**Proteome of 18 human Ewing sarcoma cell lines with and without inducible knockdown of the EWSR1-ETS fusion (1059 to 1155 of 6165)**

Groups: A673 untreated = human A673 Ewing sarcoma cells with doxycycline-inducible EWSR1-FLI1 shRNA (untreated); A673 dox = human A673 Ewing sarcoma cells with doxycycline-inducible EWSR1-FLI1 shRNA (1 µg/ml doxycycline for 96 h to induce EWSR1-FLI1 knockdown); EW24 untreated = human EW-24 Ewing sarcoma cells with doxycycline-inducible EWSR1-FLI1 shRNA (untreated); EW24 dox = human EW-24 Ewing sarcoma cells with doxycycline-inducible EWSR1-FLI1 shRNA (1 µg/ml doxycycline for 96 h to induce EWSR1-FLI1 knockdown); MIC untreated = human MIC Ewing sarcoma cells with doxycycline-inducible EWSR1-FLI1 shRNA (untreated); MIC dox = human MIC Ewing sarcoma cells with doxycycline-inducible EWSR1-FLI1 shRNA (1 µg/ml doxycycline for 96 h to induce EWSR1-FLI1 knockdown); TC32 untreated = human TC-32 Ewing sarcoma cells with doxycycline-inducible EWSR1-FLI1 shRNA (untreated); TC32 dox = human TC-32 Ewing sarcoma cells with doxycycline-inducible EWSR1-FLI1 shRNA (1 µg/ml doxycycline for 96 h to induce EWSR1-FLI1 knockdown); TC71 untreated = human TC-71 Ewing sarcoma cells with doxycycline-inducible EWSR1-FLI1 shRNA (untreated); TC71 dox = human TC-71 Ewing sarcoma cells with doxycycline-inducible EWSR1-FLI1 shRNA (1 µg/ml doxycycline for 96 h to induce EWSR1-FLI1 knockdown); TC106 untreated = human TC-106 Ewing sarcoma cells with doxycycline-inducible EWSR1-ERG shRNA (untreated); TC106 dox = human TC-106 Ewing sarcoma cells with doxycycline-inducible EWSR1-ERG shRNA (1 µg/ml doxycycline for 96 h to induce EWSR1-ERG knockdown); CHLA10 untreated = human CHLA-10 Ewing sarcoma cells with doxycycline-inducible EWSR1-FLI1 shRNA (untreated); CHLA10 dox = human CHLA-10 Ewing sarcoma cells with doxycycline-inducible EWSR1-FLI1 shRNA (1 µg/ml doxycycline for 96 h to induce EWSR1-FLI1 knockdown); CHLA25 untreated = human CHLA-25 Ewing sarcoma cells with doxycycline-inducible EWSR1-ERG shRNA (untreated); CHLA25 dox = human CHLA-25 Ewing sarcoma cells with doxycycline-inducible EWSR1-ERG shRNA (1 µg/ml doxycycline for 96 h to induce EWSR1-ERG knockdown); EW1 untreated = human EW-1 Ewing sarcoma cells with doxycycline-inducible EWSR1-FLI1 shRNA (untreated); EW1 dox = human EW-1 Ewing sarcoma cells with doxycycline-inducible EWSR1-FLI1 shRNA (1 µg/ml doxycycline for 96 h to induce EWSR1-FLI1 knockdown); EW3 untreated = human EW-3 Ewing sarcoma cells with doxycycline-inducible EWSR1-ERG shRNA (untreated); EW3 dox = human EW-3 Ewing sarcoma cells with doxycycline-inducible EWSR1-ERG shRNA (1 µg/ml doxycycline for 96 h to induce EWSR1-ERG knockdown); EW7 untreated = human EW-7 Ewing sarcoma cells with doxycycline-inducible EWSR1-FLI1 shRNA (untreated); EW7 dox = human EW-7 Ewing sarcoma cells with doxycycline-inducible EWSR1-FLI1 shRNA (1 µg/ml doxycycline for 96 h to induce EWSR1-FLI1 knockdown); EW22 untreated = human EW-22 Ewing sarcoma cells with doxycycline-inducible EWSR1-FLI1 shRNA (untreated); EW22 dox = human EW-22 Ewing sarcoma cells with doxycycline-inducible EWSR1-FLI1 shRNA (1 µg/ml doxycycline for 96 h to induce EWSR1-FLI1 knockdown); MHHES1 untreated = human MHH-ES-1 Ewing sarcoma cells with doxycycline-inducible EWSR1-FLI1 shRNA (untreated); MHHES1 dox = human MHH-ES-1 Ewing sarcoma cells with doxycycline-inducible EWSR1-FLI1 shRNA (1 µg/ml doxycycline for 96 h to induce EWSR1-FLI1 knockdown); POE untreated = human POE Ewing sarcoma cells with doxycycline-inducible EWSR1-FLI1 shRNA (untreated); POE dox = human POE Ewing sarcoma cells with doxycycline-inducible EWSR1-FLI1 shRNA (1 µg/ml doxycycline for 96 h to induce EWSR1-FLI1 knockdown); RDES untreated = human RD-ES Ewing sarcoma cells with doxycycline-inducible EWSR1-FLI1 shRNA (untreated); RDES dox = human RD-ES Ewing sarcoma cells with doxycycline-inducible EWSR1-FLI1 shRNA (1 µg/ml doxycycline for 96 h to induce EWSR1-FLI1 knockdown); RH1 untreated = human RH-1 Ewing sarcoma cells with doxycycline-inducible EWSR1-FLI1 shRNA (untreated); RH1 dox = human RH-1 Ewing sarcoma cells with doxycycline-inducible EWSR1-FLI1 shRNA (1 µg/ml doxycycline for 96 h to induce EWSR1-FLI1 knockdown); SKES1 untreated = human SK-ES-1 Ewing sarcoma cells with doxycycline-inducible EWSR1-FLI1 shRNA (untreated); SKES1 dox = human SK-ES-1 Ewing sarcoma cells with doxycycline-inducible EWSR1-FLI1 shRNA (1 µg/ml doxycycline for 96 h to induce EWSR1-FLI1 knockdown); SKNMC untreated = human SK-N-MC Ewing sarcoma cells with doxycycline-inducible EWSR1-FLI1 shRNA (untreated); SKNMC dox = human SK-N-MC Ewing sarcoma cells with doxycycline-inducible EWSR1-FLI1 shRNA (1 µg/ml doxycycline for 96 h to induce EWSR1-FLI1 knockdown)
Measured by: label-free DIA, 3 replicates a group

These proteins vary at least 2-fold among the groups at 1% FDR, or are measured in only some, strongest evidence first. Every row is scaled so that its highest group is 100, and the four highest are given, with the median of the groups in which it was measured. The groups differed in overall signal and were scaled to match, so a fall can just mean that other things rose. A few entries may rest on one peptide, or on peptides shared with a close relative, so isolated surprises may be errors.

Frataxin, mitochondrial (FXN): CHLA10 dox (100), TC106 dox (93), CHLA25 dox (92), TC106 untreated (88), median of 36 (32); Nucleoporin p54 (NUP54): MIC dox (100), MIC untreated (92), EW1 untreated (79), EW1 dox (69), median of 36 (43); DNA-directed RNA polymerase I subunit RPA1 (POLR1A): TC71 untreated (100), RH1 untreated (77), TC71 dox (70), RH1 dox (69), median of 36 (29); Membrane-bound acylglycerophosphatidylinositol O-acyltransferase MBOAT7 (MBOAT7): A673 dox (100), CHLA25 dox (98), EW22 dox (93), A673 untreated (88), median of 36 (47); Arfaptin-2 (ARFIP2): POE untreated (100), POE dox (80), TC32 untreated (50), A673 dox (49), median of 36 (29); Testis-expressed protein 264 (TEX264): SKNMC untreated (100), TC32 untreated (94), SKNMC dox (90), TC32 dox (76), median of 36 (38); Coiled-coil domain-containing protein 86 (CCDC86): A673 untreated (100), TC32 dox (93), RDES untreated (93), TC32 untreated (79), median of 36 (30); Disks large homolog 2 (DLG2): EW3 dox (100), A673 untreated (68), EW7 dox (47), CHLA25 dox (42), median of 18 (24); Programmed cell death protein 4 (PDCD4): CHLA25 dox (100), TC32 dox (83), MHHES1 dox (78), CHLA25 untreated (67), median of 36 (28); Collagen alpha-1(XVIII) chain (COL18A1): EW22 dox (100), EW22 untreated (48), RDES dox (8), RDES untreated (7), median of 10 (6); Glutaminase kidney isoform, mitochondrial (GLS): MHHES1 dox (100), RDES dox (99), A673 dox (67), RDES untreated (66), median of 36 (25); Nicotinate phosphoribosyltransferase (NAPRT): EW7 dox (100), EW7 untreated (63), A673 dox (54), TC32 dox (44), median of 30 (22); Charged multivesicular body protein 1a (CHMP1A): A673 dox (100), A673 untreated (95), RDES untreated (91), MHHES1 untreated (64), median of 30 (31); Type-1 angiotensin II receptor-associated protein (AGTRAP): CHLA25 dox (100), CHLA25 untreated (99), MHHES1 untreated (71), SKES1 dox (70), median of 32 (36); CTP synthase 2 (CTPS2): EW22 untreated (100), EW22 dox (81), CHLA10 untreated (81), CHLA10 dox (78), median of 36 (55).
Cytochrome b5 (CYB5A): SKNMC untreated (100), SKNMC dox (99), POE untreated (84), POE dox (77), median of 36 (37); RNA cytosine C(5)-methyltransferase NSUN2 (NSUN2): EW24 dox (100), EW24 untreated (97), EW1 dox (49), TC71 untreated (47), median of 36 (30); Protein ZNRD2 (ZNRD2): CHLA25 untreated (100), CHLA25 dox (88), A673 dox (29), SKNMC untreated (25), median of 32 (12); Liprin-beta-1 (PPFIBP1): RDES dox (100), A673 dox (66), RDES untreated (51), EW24 dox (49), median of 36 (29); Double-stranded RNA-binding protein Staufen homolog 2 (STAU2): RH1 untreated (100), SKNMC untreated (96), POE untreated (68), RH1 dox (66), median of 36 (35); Centrosomal protein of 170 kDa (CEP170): EW3 dox (100), EW3 untreated (85), TC32 untreated (84), EW22 untreated (79), median of 36 (39); Casein kinase I isoform delta (CSNK1D): SKES1 dox (100), POE untreated (100), SKES1 untreated (97), TC71 untreated (92), median of 36 (43); Ribosomal RNA-processing protein 8 (RRP8): TC71 untreated (100), TC71 dox (92), EW1 untreated (88), EW1 dox (69), median of 32 (19); U3 small nucleolar ribonucleoprotein protein IMP4 (IMP4): TC71 untreated (100), EW1 untreated (100), EW1 dox (99), RH1 untreated (82), median of 36 (47); Endoplasmic reticulum transmembrane helix translocase (ATP13A1): CHLA10 dox (100), CHLA10 untreated (96), EW7 untreated (89), EW7 dox (88), median of 36 (46); Nuclear receptor 2C2-associated protein (NR2C2AP): TC32 untreated (100), CHLA10 untreated (93), TC32 dox (86), CHLA10 dox (67), median of 28 (36); Oligoribonuclease, mitochondrial (REXO2): A673 dox (100), RDES untreated (82), RDES dox (74), SKNMC untreated (72), median of 34 (33); Syntaxin-binding protein 2 (STXBP2): TC32 untreated (100), TC32 dox (95), EW3 dox (75), CHLA25 dox (70), median of 34 (45); Endoplasmic reticulum-Golgi intermediate compartment protein 3 (ERGIC3): A673 dox (100), POE untreated (100), POE dox (99), A673 untreated (97), median of 36 (66); Transmembrane protein 126A (TMEM126A): SKNMC dox (100), SKNMC untreated (98), MHHES1 dox (87), EW7 dox (72), median of 36 (53).
DnaJ homolog subfamily C member 17 (DNAJC17): RDES dox (100), POE dox (82), POE untreated (79), RDES untreated (74), median of 34 (44); Proteasome assembly chaperone 1 (PSMG1): EW22 untreated (100), CHLA25 dox (76), CHLA25 untreated (76), SKNMC dox (61), median of 36 (27); Splicing factor C9orf78 (C9orf78): POE dox (100), POE untreated (93), SKES1 dox (79), RH1 untreated (73), median of 34 (28); Phospholipid hydroperoxide glutathione peroxidase GPX4 (GPX4): RH1 dox (100), RH1 untreated (76), SKES1 dox (72), A673 dox (70), median of 18 (47); Protein FAM114A2 (FAM114A2): EW24 dox (100), SKNMC dox (95), EW24 untreated (93), SKNMC untreated (74), median of 34 (33); Protein MANBAL (MANBAL): POE untreated (100), POE dox (75), EW24 dox (60), TC71 dox (54), median of 34 (20); Acylphosphatase-1 (ACYP1): CHLA10 dox (100), CHLA10 untreated (96), MIC dox (74), MIC untreated (60), median of 24 (21); Leucyl-cystinyl aminopeptidase (LNPEP): RDES dox (100), RDES untreated (84), MHHES1 dox (68), TC32 dox (45), median of 34 (17); Bromodomain-containing protein 9 (BRD9): TC106 dox (100), TC106 untreated (69), TC71 dox (33), TC32 untreated (20), median of 14 (9); Heme-binding protein 1 (HEBP1): CHLA25 untreated (100), CHLA25 dox (95), EW22 dox (78), EW22 untreated (65), median of 28 (19); Metaxin-2 (MTX2): EW7 dox (100), RH1 dox (92), RH1 untreated (88), POE dox (86), median of 36 (71); Calcium-transporting ATPase type 2C member 1 (ATP2C1): SKNMC dox (100), MIC untreated (91), SKNMC untreated (87), MIC dox (87), median of 36 (41); Ribosyldihydronicotinamide dehydrogenase [quinone] (NQO2): A673 dox (100), A673 untreated (92), SKNMC dox (52), SKNMC untreated (47), median of 36 (30); Ras-related protein R-Ras2 (RRAS2): A673 dox (100), A673 untreated (63), MHHES1 dox (58), RDES dox (54), median of 26 (14); Condensin-2 complex subunit G2 (NCAPG2): TC106 dox (100), CHLA25 untreated (95), CHLA25 dox (69), MIC dox (65), median of 36 (16).
General transcription and DNA repair factor IIH helicase subunit XPD (ERCC2): EW1 untreated (100), EW1 dox (100), TC71 untreated (77), MHHES1 dox (70), median of 36 (35); Transmembrane 9 superfamily member 1 (TM9SF1): A673 dox (100), A673 untreated (70), EW1 dox (39), RDES dox (33), median of 28 (16); Ragulator complex protein LAMTOR4 (LAMTOR4): SKES1 dox (100), CHLA10 untreated (93), SKES1 untreated (93), TC106 dox (87), median of 36 (54); Protein Smaug homolog 2 (SAMD4B): RH1 dox (100), RH1 untreated (97), EW24 untreated (32), EW24 dox (31), median of 30 (14); TBC1 domain family member 13 (TBC1D13): SKES1 dox (100), SKES1 untreated (88), POE untreated (77), POE dox (71), median of 36 (29); Pseudouridine-5'-phosphatase (PUDP): SKES1 dox (100), SKES1 untreated (95), EW22 untreated (74), EW22 dox (71), median of 32 (27); Actin-histidine N-methyltransferase (SETD3): A673 untreated (100), RDES dox (96), RDES untreated (88), A673 dox (80), median of 36 (42); Methylthioribulose-1-phosphate dehydratase (APIP): A673 dox (100), A673 untreated (84), RDES dox (64), RDES untreated (57), median of 34 (29); Laminin subunit beta-2 (LAMB2): RH1 dox (100), SKNMC dox (68), RH1 untreated (65), SKNMC untreated (60), median of 36 (22); Golgin subfamily A member 5 (GOLGA5): CHLA25 untreated (100), CHLA25 dox (86), TC32 dox (48), EW22 dox (46), median of 36 (30); All-trans-retinol 13,14-reductase (RETSAT): TC32 dox (100), TC32 untreated (95), EW7 untreated (84), A673 dox (84), median of 36 (26); Choline transporter-like protein 1 (SLC44A1): TC32 dox (100), TC32 untreated (86), CHLA10 dox (76), EW7 dox (76), median of 28 (35); Talin-2 (TLN2): CHLA10 dox (100), EW22 dox (88), MHHES1 dox (86), EW22 untreated (71), median of 34 (25); Zinc finger protein ZPR1 (ZPR1): SKNMC untreated (100), RDES untreated (93), RDES dox (88), MHHES1 untreated (85), median of 36 (49); Mitotic spindle assembly checkpoint protein MAD2A (MAD2L1): CHLA25 untreated (100), CHLA25 dox (82), TC106 untreated (79), RDES untreated (78), median of 36 (42).
Lysosomal acid phosphatase (ACP2): A673 dox (100), CHLA10 dox (99), CHLA10 untreated (61), CHLA25 dox (55), median of 36 (25); Y-box-binding protein 3 (YBX3): TC71 untreated (100), RH1 untreated (93), TC106 untreated (84), RDES untreated (79), median of 34 (42); Ran-binding protein 6 (RANBP6): CHLA10 dox (100), CHLA10 untreated (98), EW7 dox (60), EW7 untreated (50), median of 32 (31); Plexin-A1 (PLXNA1): POE dox (100), POE untreated (89), EW3 untreated (49), SKES1 dox (48), median of 34 (23); Zinc finger CCCH domain-containing protein 13 (ZC3H13): TC71 untreated (100), TC71 dox (80), CHLA10 untreated (55), CHLA10 dox (52), median of 36 (17); Metalloproteinase inhibitor 3 (TIMP3): EW7 untreated (100), EW7 dox (92), MHHES1 dox (30), MHHES1 untreated (13), median of 16 (7); DDB1- and CUL4-associated factor 13 (DCAF13): TC71 untreated (100), EW1 untreated (85), EW1 dox (75), RH1 untreated (73), median of 36 (45); Ras association domain-containing protein 2 (RASSF2): MIC dox (100), MIC untreated (92), EW24 dox (46), EW24 untreated (41), median of 18 (13); Multifunctional procollagen lysine hydroxylase and glycosyltransferase LH3 (PLOD3): EW22 dox (100), EW22 untreated (71), CHLA10 untreated (53), CHLA10 dox (46), median of 36 (26); Myosin-10 (MYH10): EW22 dox (100), SKNMC dox (93), EW3 dox (80), SKNMC untreated (78), median of 36 (41); Rho guanine nucleotide exchange factor 7 (ARHGEF7): CHLA10 dox (100), TC32 dox (91), SKNMC dox (88), CHLA25 dox (84), median of 36 (26); Ubiquitin carboxyl-terminal hydrolase 15 (USP15): CHLA10 dox (100), EW7 dox (87), TC106 dox (84), EW24 dox (80), median of 36 (48); Plasma membrane calcium-transporting ATPase 1 (ATP2B1): MHHES1 dox (100), EW24 dox (93), CHLA10 dox (90), RDES dox (73), median of 36 (31); Armadillo repeat-containing X-linked protein 2 (ARMCX2): A673 dox (100), A673 untreated (91), CHLA10 dox (32), CHLA10 untreated (30), median of 10 (18); Proto-oncogene tyrosine-protein kinase Src (SRC): EW22 dox (100), EW24 dox (94), MIC dox (89), MIC untreated (88), median of 30 (49).
Catenin beta-1 (CTNNB1): CHLA10 dox (100), A673 dox (91), A673 untreated (91), CHLA10 untreated (73), median of 36 (19); Probable ATP-dependent RNA helicase DDX10 (DDX10): SKNMC untreated (100), EW1 untreated (99), RDES dox (89), EW1 dox (87), median of 34 (49); Ephrin type-A receptor 3 (EPHA3): SKNMC untreated (100), CHLA25 dox (97), A673 dox (96), SKNMC dox (96), median of 28 (48); Toll-like receptor 2 (TLR2): RH1 dox (100), RH1 untreated (72), SKNMC dox (65), SKES1 dox (65), median of 36 (29); Low density lipoprotein receptor adapter protein 1 (LDLRAP1): MHHES1 dox (100), EW3 dox (90), EW24 untreated (89), EW22 dox (89), median of 26 (20); GRIP1-associated protein 1 (GRIPAP1): CHLA25 dox (100), CHLA10 untreated (100), TC106 dox (95), RH1 untreated (89), median of 28 (34); Cytochrome c oxidase subunit 7C, mitochondrial (COX7C): TC106 dox (100), TC106 untreated (85), EW7 dox (71), CHLA10 untreated (50), median of 16 (35); Mothers against decapentaplegic homolog 4 (SMAD4): EW24 untreated (100), EW24 dox (92), A673 untreated (74), MIC dox (71), median of 36 (35); Polyadenylate-binding protein-interacting protein 2 (PAIP2): TC106 dox (100), TC71 dox (90), TC71 untreated (90), TC106 untreated (90), median of 24 (26); Ras-related protein Rab-13 (RAB13): EW7 untreated (100), CHLA25 untreated (65), CHLA25 dox (62), MIC untreated (62), median of 36 (26); Glutathione S-transferase 3, mitochondrial (MGST3): CHLA10 dox (100), CHLA10 untreated (87), SKES1 untreated (86), SKES1 dox (85), median of 36 (26); Glycogenin-2 (GYG2): EW3 dox (100), TC32 untreated (70), CHLA25 dox (61), EW24 dox (59), median of 24 (26); LIM and senescent cell antigen-like-containing domain protein 1 (LIMS1): A673 dox (100), A673 untreated (71), RDES dox (56), TC106 dox (54), median of 36 (27); 5'-nucleotidase domain-containing protein 2 (NT5DC2): CHLA25 dox (100), EW3 dox (91), EW7 dox (86), SKES1 dox (86), median of 34 (49); Protein NDRG2 (NDRG2): EW7 dox (100), EW7 untreated (93), TC106 dox (51), TC106 untreated (51), median of 26 (31).
WD repeat and HMG-box DNA-binding protein 1 (WDHD1): TC106 untreated (100), TC106 dox (92), A673 untreated (74), TC71 untreated (70), median of 34 (41); EF-hand domain-containing protein D2 (EFHD2): RDES dox (100), MHHES1 dox (90), EW22 untreated (70), CHLA25 untreated (65), median of 36 (37); Tubulin-folding cofactor B (TBCB): RH1 dox (100), RH1 untreated (93), EW3 dox (26), SKNMC dox (24), median of 36 (16); Transmembrane protein 87A (TMEM87A): POE untreated (100), POE dox (77), RDES untreated (51), CHLA25 dox (45), median of 36 (26); Schlafen family member 11 (SLFN11): EW3 untreated (100), EW22 untreated (92), CHLA25 untreated (80), EW3 dox (78), median of 36 (52); Tyrosyl-DNA phosphodiesterase 2 (TDP2): TC71 untreated (100), SKES1 dox (61), RDES dox (61), TC71 dox (57), median of 28 (32); Spindle and kinetochore-associated protein 3 (SKA3): RH1 untreated (100), SKNMC untreated (95), RH1 dox (93), A673 untreated (86), median of 16 (55).